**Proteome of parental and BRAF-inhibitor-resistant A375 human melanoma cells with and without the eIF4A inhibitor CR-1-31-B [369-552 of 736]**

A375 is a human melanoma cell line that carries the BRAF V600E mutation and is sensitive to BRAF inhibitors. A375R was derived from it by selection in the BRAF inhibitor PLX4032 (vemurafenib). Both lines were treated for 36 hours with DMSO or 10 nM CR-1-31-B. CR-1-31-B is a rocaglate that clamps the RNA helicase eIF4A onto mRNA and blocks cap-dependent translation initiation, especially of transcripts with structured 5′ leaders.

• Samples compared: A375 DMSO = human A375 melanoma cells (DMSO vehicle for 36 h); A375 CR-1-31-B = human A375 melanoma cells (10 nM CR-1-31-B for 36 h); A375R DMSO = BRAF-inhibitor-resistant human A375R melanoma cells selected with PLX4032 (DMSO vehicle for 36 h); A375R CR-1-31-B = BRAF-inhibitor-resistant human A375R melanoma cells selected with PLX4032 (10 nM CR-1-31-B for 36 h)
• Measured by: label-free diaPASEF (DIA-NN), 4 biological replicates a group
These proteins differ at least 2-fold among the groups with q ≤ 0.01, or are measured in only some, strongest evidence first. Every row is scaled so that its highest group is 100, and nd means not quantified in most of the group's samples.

• AMMECR1 – Nuclear protein AMMECR1 | A375 DMSO = 33, A375 CR-1-31-B = 100, A375R DMSO = nd, A375R CR-1-31-B = 40
• AGMO – Alkylglycerol monooxygenase | A375 DMSO = 100, A375 CR-1-31-B = 61, A375R DMSO = 45, A375R CR-1-31-B = 38
• SVIL – Supervillin | A375 DMSO = 100, A375 CR-1-31-B = 55, A375R DMSO = 60, A375R CR-1-31-B = 46
• SEL1L – Protein sel-1 homolog 1 | A375 DMSO = 67, A375 CR-1-31-B = 48, A375R DMSO = 100, A375R CR-1-31-B = 65
• TKFC – Triokinase/FMN cyclase | A375 DMSO = 100, A375 CR-1-31-B = 57, A375R DMSO = 64, A375R CR-1-31-B = 49
• CHMP2A – Charged multivesicular body protein 2a | A375 DMSO = 81, A375 CR-1-31-B = 41, A375R DMSO = 100, A375R CR-1-31-B = 56
• NUCKS1 – Nuclear ubiquitous casein and cyclin-dependent kinase substrate 1 | A375 DMSO = 100, A375 CR-1-31-B = 48, A375R DMSO = 88, A375R CR-1-31-B = 63
• RIPOR1 – Rho family-interacting cell polarization regulator 1 | A375 DMSO = 86, A375 CR-1-31-B = 41, A375R DMSO = 100, A375R CR-1-31-B = 54
• MEF2D – Myocyte-specific enhancer factor 2D | A375 DMSO = 84, A375 CR-1-31-B = 47, A375R DMSO = 100, A375R CR-1-31-B = 52
• MTCL2 – Microtubule cross-linking factor 2 | A375 DMSO = 100, A375 CR-1-31-B = 38, A375R DMSO = 90, A375R CR-1-31-B = nd
• RABL2B/RABL2A – Rab-like protein 2B | A375 DMSO = 32, A375 CR-1-31-B = nd, A375R DMSO = 98, A375R CR-1-31-B = 100
• GAPDH – Glyceraldehyde-3-phosphate dehydrogenase | A375 DMSO = 49, A375 CR-1-31-B = 91, A375R DMSO = 72, A375R CR-1-31-B = 100
• BLM – RecQ-like DNA helicase BLM | A375 DMSO = 50, A375 CR-1-31-B = 100, A375R DMSO = 40, A375R CR-1-31-B = 60
• PALS1 – Protein PALS1 | A375 DMSO = 100, A375 CR-1-31-B = 58, A375R DMSO = 78, A375R CR-1-31-B = 40
• TTC19 – Tetratricopeptide repeat protein 19, mitochondrial | A375 DMSO = 100, A375 CR-1-31-B = 55, A375R DMSO = 71, A375R CR-1-31-B = 41
• FRMD8 – FERM domain-containing protein 8 | A375 DMSO = 37, A375 CR-1-31-B = 100, A375R DMSO = 71, A375R CR-1-31-B = 54
• SPC24 – Kinetochore protein Spc24 | A375 DMSO = 81, A375 CR-1-31-B = 39, A375R DMSO = 100, A375R CR-1-31-B = 47
• GAN – Gigaxonin | A375 DMSO = 41, A375 CR-1-31-B = 100, A375R DMSO = 42, A375R CR-1-31-B = 84
• KDM5C – Lysine-specific demethylase 5C | A375 DMSO = 100, A375 CR-1-31-B = 39, A375R DMSO = 93, A375R CR-1-31-B = nd
• UBE2S – Ubiquitin-conjugating enzyme E2 S | A375 DMSO = 40, A375 CR-1-31-B = 100, A375R DMSO = 59, A375R CR-1-31-B = 68
• AGL – Glycogen debranching enzyme | A375 DMSO = 100, A375 CR-1-31-B = 54, A375R DMSO = 64, A375R CR-1-31-B = 47
• TAF7 – Transcription initiation factor TFIID subunit 7 | A375 DMSO = 80, A375 CR-1-31-B = 43, A375R DMSO = 100, A375R CR-1-31-B = 43
• ABCB6 – ATP-binding cassette sub-family B member 6 | A375 DMSO = 100, A375 CR-1-31-B = 54, A375R DMSO = 82, A375R CR-1-31-B = 48
• RUNX1 – Runt-related transcription factor 1 | A375 DMSO = 45, A375 CR-1-31-B = 85, A375R DMSO = 84, A375R CR-1-31-B = 100
• USP19 – Ubiquitin carboxyl-terminal hydrolase 19 | A375 DMSO = 100, A375 CR-1-31-B = 58, A375R DMSO = 100, A375R CR-1-31-B = 48
• GFUS – GDP-L-fucose synthase | A375 DMSO = 50, A375 CR-1-31-B = 55, A375R DMSO = 73, A375R CR-1-31-B = 100
• ITPK1 – Inositol-tetrakisphosphate 1-kinase | A375 DMSO = 100, A375 CR-1-31-B = 50, A375R DMSO = 87, A375R CR-1-31-B = 47
• IQGAP3 – Ras GTPase-activating-like protein IQGAP3 | A375 DMSO = 66, A375 CR-1-31-B = 50, A375R DMSO = 100, A375R CR-1-31-B = 63
• VPS13C – Intermembrane lipid transfer protein VPS13C | A375 DMSO = 100, A375 CR-1-31-B = 95, A375R DMSO = 45, A375R CR-1-31-B = 37
• CD81 – CD81 antigen | A375 DMSO = 100, A375 CR-1-31-B = 46, A375R DMSO = 92, A375R CR-1-31-B = 60
• TTC33 – Tetratricopeptide repeat protein 33 | A375 DMSO = 60, A375 CR-1-31-B = 100, A375R DMSO = 31, A375R CR-1-31-B = 45
• RBFOX2 – RNA binding protein fox-1 homolog 2 | A375 DMSO = 100, A375 CR-1-31-B = 55, A375R DMSO = 80, A375R CR-1-31-B = 43
• LENG1 – Leukocyte receptor cluster member 1 | A375 DMSO = 82, A375 CR-1-31-B = 43, A375R DMSO = 100, A375R CR-1-31-B = 67
• EPHB3 – Ephrin type-B receptor 3 | A375 DMSO = 54, A375 CR-1-31-B = 100, A375R DMSO = 41, A375R CR-1-31-B = nd
• RPS6KA1 – Ribosomal protein S6 kinase alpha-1 | A375 DMSO = 100, A375 CR-1-31-B = 72, A375R DMSO = 82, A375R CR-1-31-B = 49
• TBC1D4 – TBC1 domain family member 4 | A375 DMSO = 100, A375 CR-1-31-B = 53, A375R DMSO = 62, A375R CR-1-31-B = 50
• MTMR2 – Phosphatidylinositol-3,5-bisphosphate 3-phosphatase MTMR2 | A375 DMSO = 66, A375 CR-1-31-B = 100, A375R DMSO = 46, A375R CR-1-31-B = 67
• DUS2 – tRNA-dihydrouridine(20) synthase [NAD(P)+]-like | A375 DMSO = 100, A375 CR-1-31-B = 40, A375R DMSO = 98, A375R CR-1-31-B = 50
• CBX2 – Chromobox protein homolog 2 | A375 DMSO = 100, A375 CR-1-31-B = 82, A375R DMSO = 53, A375R CR-1-31-B = 38
• CAVIN3 – Caveolae-associated protein 3 | A375 DMSO = 43, A375 CR-1-31-B = 63, A375R DMSO = 100, A375R CR-1-31-B = 69
• SLC35B1 – Solute carrier family 35 member B1 | A375 DMSO = 44, A375 CR-1-31-B = 100, A375R DMSO = 39, A375R CR-1-31-B = 63
• SNX17 – Sorting nexin-17 | A375 DMSO = 75, A375 CR-1-31-B = 47, A375R DMSO = 100, A375R CR-1-31-B = 51
• YOD1 – Ubiquitin thioesterase OTU1 | A375 DMSO = 42, A375 CR-1-31-B = 88, A375R DMSO = 45, A375R CR-1-31-B = 100
• VPS39 – Vam6/Vps39-like protein | A375 DMSO = 100, A375 CR-1-31-B = 78, A375R DMSO = 67, A375R CR-1-31-B = 45
• HOMER3 – Homer protein homolog 3 | A375 DMSO = 69, A375 CR-1-31-B = 39, A375R DMSO = 100, A375R CR-1-31-B = 59
• TFAP2B – Transcription factor AP-2-beta | A375 DMSO = 100, A375 CR-1-31-B = 40, A375R DMSO = 98, A375R CR-1-31-B = nd
• PTPRA – Receptor-type tyrosine-protein phosphatase alpha | A375 DMSO = 100, A375 CR-1-31-B = 37, A375R DMSO = 33, A375R CR-1-31-B = nd
• PGPEP1 – Pyroglutamyl-peptidase 1 | A375 DMSO = 81, A375 CR-1-31-B = 32, A375R DMSO = 100, A375R CR-1-31-B = 34
• STIM2 – Stromal interaction molecule 2 | A375 DMSO = 49, A375 CR-1-31-B = 100, A375R DMSO = 63, A375R CR-1-31-B = 62
• RNF181 – E3 ubiquitin-protein ligase RNF181 | A375 DMSO = 60, A375 CR-1-31-B = 53, A375R DMSO = 100, A375R CR-1-31-B = 38
• AIF1L – Allograft inflammatory factor 1-like | A375 DMSO = 100, A375 CR-1-31-B = 36, A375R DMSO = 49, A375R CR-1-31-B = nd
• UBE2G1 – Ubiquitin-conjugating enzyme E2 G1 | A375 DMSO = 100, A375 CR-1-31-B = 44, A375R DMSO = 85, A375R CR-1-31-B = 54
• FABP5 – Fatty acid-binding protein 5 | A375 DMSO = 50, A375 CR-1-31-B = 70, A375R DMSO = 49, A375R CR-1-31-B = 100
• DHCR7 – 7-dehydrocholesterol reductase | A375 DMSO = 100, A375 CR-1-31-B = 46, A375R DMSO = 81, A375R CR-1-31-B = 47
• NUDT16 – U8 snoRNA-decapping enzyme | A375 DMSO = 64, A375 CR-1-31-B = 48, A375R DMSO = 100, A375R CR-1-31-B = 91
• ADAM17 – Disintegrin and metalloproteinase domain-containing protein 17 | A375 DMSO = 74, A375 CR-1-31-B = 41, A375R DMSO = 100, A375R CR-1-31-B = nd
• SPG21 – Maspardin | A375 DMSO = 100, A375 CR-1-31-B = 53, A375R DMSO = 78, A375R CR-1-31-B = 49
• DFFB – DNA fragmentation factor subunit beta | A375 DMSO = 100, A375 CR-1-31-B = 46, A375R DMSO = 59, A375R CR-1-31-B = 41
• H2AC4/H2AC25 – Histone H2A type 1-B/E | A375 DMSO = 53, A375 CR-1-31-B = 49, A375R DMSO = 78, A375R CR-1-31-B = 100
• MTFR1L – Mitochondrial fission regulator 1-like | A375 DMSO = 100, A375 CR-1-31-B = 56, A375R DMSO = 70, A375R CR-1-31-B = 34
• ENG – Endoglin | A375 DMSO = 92, A375 CR-1-31-B = 54, A375R DMSO = 100, A375R CR-1-31-B = 47
• ACBD5 – Acyl-CoA-binding domain-containing protein 5 | A375 DMSO = 52, A375 CR-1-31-B = 100, A375R DMSO = 48, A375R CR-1-31-B = 77
• ERCC5 – DNA excision repair protein ERCC-5 | A375 DMSO = 69, A375 CR-1-31-B = 46, A375R DMSO = 100, A375R CR-1-31-B = 70
• MRFAP1L2 – MORF4 family associated protein 1 like 2 | A375 DMSO = 80, A375 CR-1-31-B = 32, A375R DMSO = 100, A375R CR-1-31-B = nd
• TJAP1 – Tight junction-associated protein 1 | A375 DMSO = 87, A375 CR-1-31-B = 46, A375R DMSO = 100, A375R CR-1-31-B = 64
• GALK1 – Galactokinase | A375 DMSO = 86, A375 CR-1-31-B = 49, A375R DMSO = 100, A375R CR-1-31-B = 81
• RPL38 – Large ribosomal subunit protein eL38 | A375 DMSO = 39, A375 CR-1-31-B = 100, A375R DMSO = 43, A375R CR-1-31-B = 69
• ARMC9 – LisH domain-containing protein ARMC9 | A375 DMSO = 100, A375 CR-1-31-B = 59, A375R DMSO = 85, A375R CR-1-31-B = 50
• RFX5 – DNA-binding protein RFX5 | A375 DMSO = 100, A375 CR-1-31-B = 47, A375R DMSO = 89, A375R CR-1-31-B = 49
• BRWD1 – Bromodomain and WD repeat-containing protein 1 | A375 DMSO = 24, A375 CR-1-31-B = 100, A375R DMSO = 44, A375R CR-1-31-B = 87
• TRIM11 – E3 ubiquitin-protein ligase TRIM11 | A375 DMSO = 58, A375 CR-1-31-B = 32, A375R DMSO = 100, A375R CR-1-31-B = nd
• NISCH – Nischarin | A375 DMSO = 56, A375 CR-1-31-B = 100, A375R DMSO = 48, A375R CR-1-31-B = 84
• VWA8 – von Willebrand factor A domain-containing protein 8 | A375 DMSO = 65, A375 CR-1-31-B = 100, A375R DMSO = 45, A375R CR-1-31-B = 69
• PKN1 – Serine/threonine-protein kinase N1 | A375 DMSO = 100, A375 CR-1-31-B = 55, A375R DMSO = 73, A375R CR-1-31-B = 49
• MTFMT – Methionyl-tRNA formyltransferase, mitochondrial | A375 DMSO = 86, A375 CR-1-31-B = 100, A375R DMSO = 38, A375R CR-1-31-B = nd
• TNS2 – Tensin-2 | A375 DMSO = 39, A375 CR-1-31-B = nd, A375R DMSO = 100, A375R CR-1-31-B = nd
• AXL – Tyrosine-protein kinase receptor UFO | A375 DMSO = 41, A375 CR-1-31-B = 60, A375R DMSO = 100, A375R CR-1-31-B = 55
• AKT1 – RAC-alpha serine/threonine-protein kinase | A375 DMSO = 100, A375 CR-1-31-B = 44, A375R DMSO = 79, A375R CR-1-31-B = 49
• C11orf68 – UPF0696 protein C11orf68 | A375 DMSO = 50, A375 CR-1-31-B = 71, A375R DMSO = 52, A375R CR-1-31-B = 100
• SNTB1 – Beta-1-syntrophin | A375 DMSO = 100, A375 CR-1-31-B = 68, A375R DMSO = 63, A375R CR-1-31-B = 39
• POR – NADPH--cytochrome P450 reductase | A375 DMSO = 75, A375 CR-1-31-B = 100, A375R DMSO = 49, A375R CR-1-31-B = 60
• SLC35E1 – Solute carrier family 35 member E1 | A375 DMSO = 59, A375 CR-1-31-B = 100, A375R DMSO = 44, A375R CR-1-31-B = 59
• HMG20A – High mobility group protein 20A | A375 DMSO = 100, A375 CR-1-31-B = 60, A375R DMSO = 67, A375R CR-1-31-B = 42
• KATNB1 – Katanin p80 WD40 repeat-containing subunit B1 | A375 DMSO = 97, A375 CR-1-31-B = 46, A375R DMSO = 100, A375R CR-1-31-B = 59
• BAG1 – BAG family molecular chaperone regulator 1 | A375 DMSO = 74, A375 CR-1-31-B = 100, A375R DMSO = 46, A375R CR-1-31-B = 53
• PLXND1 – Plexin-D1 | A375 DMSO = 36, A375 CR-1-31-B = 100, A375R DMSO = nd, A375R CR-1-31-B = 41
• TMT1B – Thiol S-methyltransferase TMT1B | A375 DMSO = 93, A375 CR-1-31-B = 100, A375R DMSO = 56, A375R CR-1-31-B = 44
• GINS1 – DNA replication complex GINS protein PSF1 | A375 DMSO = 84, A375 CR-1-31-B = 44, A375R DMSO = 100, A375R CR-1-31-B = 77
• PYGO2 – Pygopus homolog 2 | A375 DMSO = 78, A375 CR-1-31-B = 35, A375R DMSO = 100, A375R CR-1-31-B = 53
• NUSAP1 – Nucleolar and spindle-associated protein 1 | A375 DMSO = 55, A375 CR-1-31-B = 100, A375R DMSO = 49, A375R CR-1-31-B = 43
• ZNF277 – Zinc finger protein 277 | A375 DMSO = 44, A375 CR-1-31-B = 87, A375R DMSO = 49, A375R CR-1-31-B = 100
• CYP1A1 – Cytochrome P450 1A1 | A375 DMSO = 100, A375 CR-1-31-B = 36, A375R DMSO = 75, A375R CR-1-31-B = nd
• AASS – Alpha-aminoadipic semialdehyde synthase, mitochondrial | A375 DMSO = 100, A375 CR-1-31-B = 83, A375R DMSO = 61, A375R CR-1-31-B = 46
• VPS33A – Vacuolar protein sorting-associated protein 33A | A375 DMSO = 100, A375 CR-1-31-B = 66, A375R DMSO = 67, A375R CR-1-31-B = 44
• ACOX1 – Peroxisomal acyl-coenzyme A oxidase 1 | A375 DMSO = 100, A375 CR-1-31-B = 88, A375R DMSO = 90, A375R CR-1-31-B = 45
• NGFR – Tumor necrosis factor receptor superfamily member 16 | A375 DMSO = 40, A375 CR-1-31-B = 100, A375R DMSO = 95, A375R CR-1-31-B = 83
• UBL7 – Ubiquitin-like protein 7 | A375 DMSO = 100, A375 CR-1-31-B = 41, A375R DMSO = 86, A375R CR-1-31-B = 52
• TSC1 – Hamartin | A375 DMSO = 61, A375 CR-1-31-B = 100, A375R DMSO = 33, A375R CR-1-31-B = 33
• AVEN – Cell death regulator Aven | A375 DMSO = 97, A375 CR-1-31-B = 100, A375R DMSO = 46, A375R CR-1-31-B = 41
• SVIP – Small VCP/p97-interacting protein | A375 DMSO = 32, A375 CR-1-31-B = 38, A375R DMSO = 79, A375R CR-1-31-B = 100
• GOSR1 – Golgi SNAP receptor complex member 1 | A375 DMSO = 40, A375 CR-1-31-B = 100, A375R DMSO = 55, A375R CR-1-31-B = 73
• FNDC3A – Fibronectin type-III domain-containing protein 3A | A375 DMSO = 70, A375 CR-1-31-B = 100, A375R DMSO = 50, A375R CR-1-31-B = 60
• SELENON – Selenoprotein N | A375 DMSO = 65, A375 CR-1-31-B = 40, A375R DMSO = 100, A375R CR-1-31-B = 54
• ARHGEF12 – Rho guanine nucleotide exchange factor 12 | A375 DMSO = 100, A375 CR-1-31-B = 46, A375R DMSO = 72, A375R CR-1-31-B = 41
• FBXO3 – F-box only protein 3 | A375 DMSO = 100, A375 CR-1-31-B = 54, A375R DMSO = 95, A375R CR-1-31-B = 46
• HLA-DRA – HLA class II histocompatibility antigen, DR alpha chain | A375 DMSO = 47, A375 CR-1-31-B = 83, A375R DMSO = 80, A375R CR-1-31-B = 100
• TAOK1 – Serine/threonine-protein kinase TAO1 | A375 DMSO = 100, A375 CR-1-31-B = 49, A375R DMSO = 94, A375R CR-1-31-B = 61
• VAMP8 – Vesicle-associated membrane protein 8 | A375 DMSO = 66, A375 CR-1-31-B = 39, A375R DMSO = 100, A375R CR-1-31-B = 71
• ZNF593 – Zinc finger protein 593 | A375 DMSO = 48, A375 CR-1-31-B = 100, A375R DMSO = 56, A375R CR-1-31-B = 72
• SNCA – Alpha-synuclein | A375 DMSO = 100, A375 CR-1-31-B = 52, A375R DMSO = 39, A375R CR-1-31-B = nd
• PDE4DIP – Myomegalin | A375 DMSO = 100, A375 CR-1-31-B = 42, A375R DMSO = 92, A375R CR-1-31-B = nd
• DHRS3 – Short-chain dehydrogenase/reductase 3 | A375 DMSO = 98, A375 CR-1-31-B = 46, A375R DMSO = 100, A375R CR-1-31-B = 47
• ECE1 – Endothelin-converting enzyme 1 | A375 DMSO = 100, A375 CR-1-31-B = 70, A375R DMSO = 87, A375R CR-1-31-B = 48
• SH3PXD2A – SH3 and PX domain-containing protein 2A | A375 DMSO = 100, A375 CR-1-31-B = 69, A375R DMSO = 75, A375R CR-1-31-B = 48
• STING1 – Stimulator of interferon genes protein | A375 DMSO = 100, A375 CR-1-31-B = 78, A375R DMSO = 67, A375R CR-1-31-B = 29
• TMA7 – Translation machinery-associated protein 7 | A375 DMSO = 49, A375 CR-1-31-B = 100, A375R DMSO = 43, A375R CR-1-31-B = 33
• ACYP1 – Acylphosphatase-1 | A375 DMSO = 88, A375 CR-1-31-B = 50, A375R DMSO = 100, A375R CR-1-31-B = 83
• RILPL1 – RILP-like protein 1 | A375 DMSO = 100, A375 CR-1-31-B = 38, A375R DMSO = 60, A375R CR-1-31-B = nd
• KLF5 – Krueppel-like factor 5 | A375 DMSO = 44, A375 CR-1-31-B = 39, A375R DMSO = 100, A375R CR-1-31-B = nd
• PROCR – Endothelial protein C receptor | A375 DMSO = 46, A375 CR-1-31-B = nd, A375R DMSO = 100, A375R CR-1-31-B = 54
• SLC39A14 – Metal cation symporter ZIP14 | A375 DMSO = 45, A375 CR-1-31-B = 91, A375R DMSO = 41, A375R CR-1-31-B = 100
• DROSHA – Ribonuclease 3 | A375 DMSO = 100, A375 CR-1-31-B = 45, A375R DMSO = 89, A375R CR-1-31-B = 52
• SEC11C – Signal peptidase complex catalytic subunit SEC11C | A375 DMSO = 55, A375 CR-1-31-B = 48, A375R DMSO = 100, A375R CR-1-31-B = 61
• INPP5F – Phosphatidylinositide phosphatase SAC2 | A375 DMSO = 70, A375 CR-1-31-B = 100, A375R DMSO = 57, A375R CR-1-31-B = 49
• NDRG1 – Protein NDRG1 | A375 DMSO = 49, A375 CR-1-31-B = 76, A375R DMSO = 100, A375R CR-1-31-B = 83
• NRP2 – Neuropilin-2 | A375 DMSO = 58, A375 CR-1-31-B = 40, A375R DMSO = 100, A375R CR-1-31-B = nd
• DNAJC6 – Auxilin | A375 DMSO = 100, A375 CR-1-31-B = 64, A375R DMSO = 65, A375R CR-1-31-B = 45
• ANLN – Anillin | A375 DMSO = 61, A375 CR-1-31-B = 51, A375R DMSO = 100, A375R CR-1-31-B = 47
• PPTC7 – Protein phosphatase PTC7 homolog | A375 DMSO = 44, A375 CR-1-31-B = 100, A375R DMSO = 48, A375R CR-1-31-B = 64
• TRUB2 – Pseudouridylate synthase TRUB2, mitochondrial | A375 DMSO = 100, A375 CR-1-31-B = 88, A375R DMSO = 67, A375R CR-1-31-B = 45
• IGF1R – Insulin-like growth factor 1 receptor | A375 DMSO = 100, A375 CR-1-31-B = 45, A375R DMSO = 59, A375R CR-1-31-B = nd
• COX6C – Cytochrome c oxidase subunit 6C | A375 DMSO = 31, A375 CR-1-31-B = 100, A375R DMSO = 25, A375R CR-1-31-B = 34
• CKAP2L – Cytoskeleton-associated protein 2-like | A375 DMSO = 43, A375 CR-1-31-B = 100, A375R DMSO = 63, A375R CR-1-31-B = 60
• SMUG1 – Single-strand selective monofunctional uracil DNA glycosylase | A375 DMSO = 100, A375 CR-1-31-B = 35, A375R DMSO = 79, A375R CR-1-31-B = 54
• ALKBH5 – RNA demethylase ALKBH5 | A375 DMSO = 100, A375 CR-1-31-B = 49, A375R DMSO = 98, A375R CR-1-31-B = 56
• SLBP – Histone RNA hairpin-binding protein | A375 DMSO = 32, A375 CR-1-31-B = 40, A375R DMSO = 84, A375R CR-1-31-B = 100
• PM20D2 – Xaa-Arg dipeptidase | A375 DMSO = 100, A375 CR-1-31-B = 45, A375R DMSO = 87, A375R CR-1-31-B = 75
• THAP11 – THAP domain-containing protein 11 | A375 DMSO = 100, A375 CR-1-31-B = 46, A375R DMSO = 75, A375R CR-1-31-B = 44
• TCAF2 – TRPM8 channel-associated factor 2 | A375 DMSO = 43, A375 CR-1-31-B = 64, A375R DMSO = 74, A375R CR-1-31-B = 100
• TRAPPC5 – Trafficking protein particle complex subunit 5 | A375 DMSO = 100, A375 CR-1-31-B = 51, A375R DMSO = 95, A375R CR-1-31-B = 43
• CKS1B – Cyclin-dependent kinases regulatory subunit 1 | A375 DMSO = 68, A375 CR-1-31-B = 46, A375R DMSO = 100, A375R CR-1-31-B = 45
• NAGLU – Alpha-N-acetylglucosaminidase | A375 DMSO = 100, A375 CR-1-31-B = 40, A375R DMSO = 65, A375R CR-1-31-B = nd
• MSI2 – RNA-binding protein Musashi homolog 2 | A375 DMSO = 100, A375 CR-1-31-B = 68, A375R DMSO = 61, A375R CR-1-31-B = 48
• TPBG – Trophoblast glycoprotein | A375 DMSO = 83, A375 CR-1-31-B = 41, A375R DMSO = 100, A375R CR-1-31-B = 45
• GNAQ – Guanine nucleotide-binding protein G(q) subunit alpha | A375 DMSO = 74, A375 CR-1-31-B = 48, A375R DMSO = 100, A375R CR-1-31-B = 58
• CORO2B – Coronin-2B | A375 DMSO = 69, A375 CR-1-31-B = 100, A375R DMSO = 34, A375R CR-1-31-B = 38
• CLK3 – Dual specificity protein kinase CLK3 | A375 DMSO = 100, A375 CR-1-31-B = 85, A375R DMSO = 44, A375R CR-1-31-B = 41
• NPTN – Neuroplastin | A375 DMSO = 51, A375 CR-1-31-B = 100, A375R DMSO = 43, A375R CR-1-31-B = 39
• UBE2H – Ubiquitin-conjugating enzyme E2 H | A375 DMSO = 68, A375 CR-1-31-B = 45, A375R DMSO = 100, A375R CR-1-31-B = 60
• PAAF1 – Proteasomal ATPase-associated factor 1 | A375 DMSO = 100, A375 CR-1-31-B = 55, A375R DMSO = 64, A375R CR-1-31-B = 43
• ARHGAP4 – Rho GTPase-activating protein 4 | A375 DMSO = 100, A375 CR-1-31-B = 48, A375R DMSO = 99, A375R CR-1-31-B = 46
• PITPNC1 – Cytoplasmic phosphatidylinositol transfer protein 1 | A375 DMSO = 100, A375 CR-1-31-B = 50, A375R DMSO = 62, A375R CR-1-31-B = 42
• DHRS1 – Dehydrogenase/reductase SDR family member 1 | A375 DMSO = 75, A375 CR-1-31-B = 42, A375R DMSO = 100, A375R CR-1-31-B = 69
• GPR107 – Protein GPR107 | A375 DMSO = 48, A375 CR-1-31-B = 86, A375R DMSO = 63, A375R CR-1-31-B = 100
• KANK2 – KN motif and ankyrin repeat domain-containing protein 2 | A375 DMSO = 100, A375 CR-1-31-B = 48, A375R DMSO = 82, A375R CR-1-31-B = nd
• KMT2D – Histone-lysine N-methyltransferase 2D | A375 DMSO = 100, A375 CR-1-31-B = 44, A375R DMSO = 78, A375R CR-1-31-B = 41
• DNTTIP1 – Deoxynucleotidyltransferase terminal-interacting protein 1 | A375 DMSO = 100, A375 CR-1-31-B = 49, A375R DMSO = 100, A375R CR-1-31-B = 54
• TTYH3 – Protein tweety homolog 3 | A375 DMSO = 100, A375 CR-1-31-B = 65, A375R DMSO = 78, A375R CR-1-31-B = 46
• ARAP1 – Arf-GAP with Rho-GAP domain, ANK repeat and PH domain-containing protein 1 | A375 DMSO = 71, A375 CR-1-31-B = 49, A375R DMSO = 100, A375R CR-1-31-B = 76
• TMEM97 – Sigma intracellular receptor 2 | A375 DMSO = 49, A375 CR-1-31-B = 78, A375R DMSO = 54, A375R CR-1-31-B = 100
• PDLIM2 – PDZ and LIM domain protein 2 | A375 DMSO = 47, A375 CR-1-31-B = 72, A375R DMSO = 71, A375R CR-1-31-B = 100
• PEA15 – Astrocytic phosphoprotein PEA-15 | A375 DMSO = 48, A375 CR-1-31-B = 52, A375R DMSO = 95, A375R CR-1-31-B = 100
• AMFR – E3 ubiquitin-protein ligase AMFR | A375 DMSO = 71, A375 CR-1-31-B = 42, A375R DMSO = 100, A375R CR-1-31-B = nd
• TNFRSF10A – Tumor necrosis factor receptor superfamily member 10A | A375 DMSO = 46, A375 CR-1-31-B = 84, A375R DMSO = 53, A375R CR-1-31-B = 100
• ERRFI1 – ERBB receptor feedback inhibitor 1 | A375 DMSO = 100, A375 CR-1-31-B = 62, A375R DMSO = 64, A375R CR-1-31-B = 49
• BRD2 – Bromodomain-containing protein 2 | A375 DMSO = 100, A375 CR-1-31-B = 74, A375R DMSO = 87, A375R CR-1-31-B = 48
• COL4A1 – Collagen alpha-1(IV) chain | A375 DMSO = 100, A375 CR-1-31-B = 48, A375R DMSO = 61, A375R CR-1-31-B = 45
• ASL – Argininosuccinate lyase | A375 DMSO = 100, A375 CR-1-31-B = 48, A375R DMSO = 71, A375R CR-1-31-B = 54
• COA3 – Cytochrome c oxidase assembly factor 3 homolog, mitochondrial | A375 DMSO = 99, A375 CR-1-31-B = 64, A375R DMSO = 100, A375R CR-1-31-B = 49
• SPG7 – Mitochondrial inner membrane m-AAA protease component paraplegin | A375 DMSO = 100, A375 CR-1-31-B = 69, A375R DMSO = 33, A375R CR-1-31-B = nd
• MAPK14 – Mitogen-activated protein kinase 14 | A375 DMSO = 100, A375 CR-1-31-B = 59, A375R DMSO = 78, A375R CR-1-31-B = 45
• ISG15 – Ubiquitin-like protein ISG15 | A375 DMSO = 100, A375 CR-1-31-B = 65, A375R DMSO = 79, A375R CR-1-31-B = 47
• GCDH – Glutaryl-CoA dehydrogenase, mitochondrial | A375 DMSO = 73, A375 CR-1-31-B = 46, A375R DMSO = 100, A375R CR-1-31-B = 71
• MRTFA – Myocardin-related transcription factor A | A375 DMSO = 19, A375 CR-1-31-B = 100, A375R DMSO = nd, A375R CR-1-31-B = nd
• IFT74 – Intraflagellar transport protein 74 homolog | A375 DMSO = 100, A375 CR-1-31-B = 50, A375R DMSO = 96, A375R CR-1-31-B = 64
• MADD – MAP kinase-activating death domain protein | A375 DMSO = 100, A375 CR-1-31-B = 57, A375R DMSO = 73, A375R CR-1-31-B = 47
• NMRAL1 – NmrA-like family domain-containing protein 1 | A375 DMSO = 83, A375 CR-1-31-B = 46, A375R DMSO = 100, A375R CR-1-31-B = 79
• A0A6Q8PF18 – Tripartite motif-containing protein 2 | A375 DMSO = 100, A375 CR-1-31-B = 48, A375R DMSO = 68, A375R CR-1-31-B = nd
• GPC6 – Glypican-6 | A375 DMSO = 70, A375 CR-1-31-B = 75, A375R DMSO = 100, A375R CR-1-31-B = 43
• LIPA – Lysosomal acid lipase/cholesteryl ester hydrolase | A375 DMSO = 61, A375 CR-1-31-B = 46, A375R DMSO = 100, A375R CR-1-31-B = 80
• NIPBL – Nipped-B protein | A375 DMSO = 100, A375 CR-1-31-B = 54, A375R DMSO = 76, A375R CR-1-31-B = 41
• RNASET2 – Ribonuclease T2 | A375 DMSO = 81, A375 CR-1-31-B = 37, A375R DMSO = 100, A375R CR-1-31-B = nd
• ZFP36L2 – mRNA decay activator protein ZFP36L2 | A375 DMSO = 59, A375 CR-1-31-B = 100, A375R DMSO = 49, A375R CR-1-31-B = 51
• HASPIN – Serine/threonine-protein kinase haspin | A375 DMSO = 54, A375 CR-1-31-B = 99, A375R DMSO = 46, A375R CR-1-31-B = 100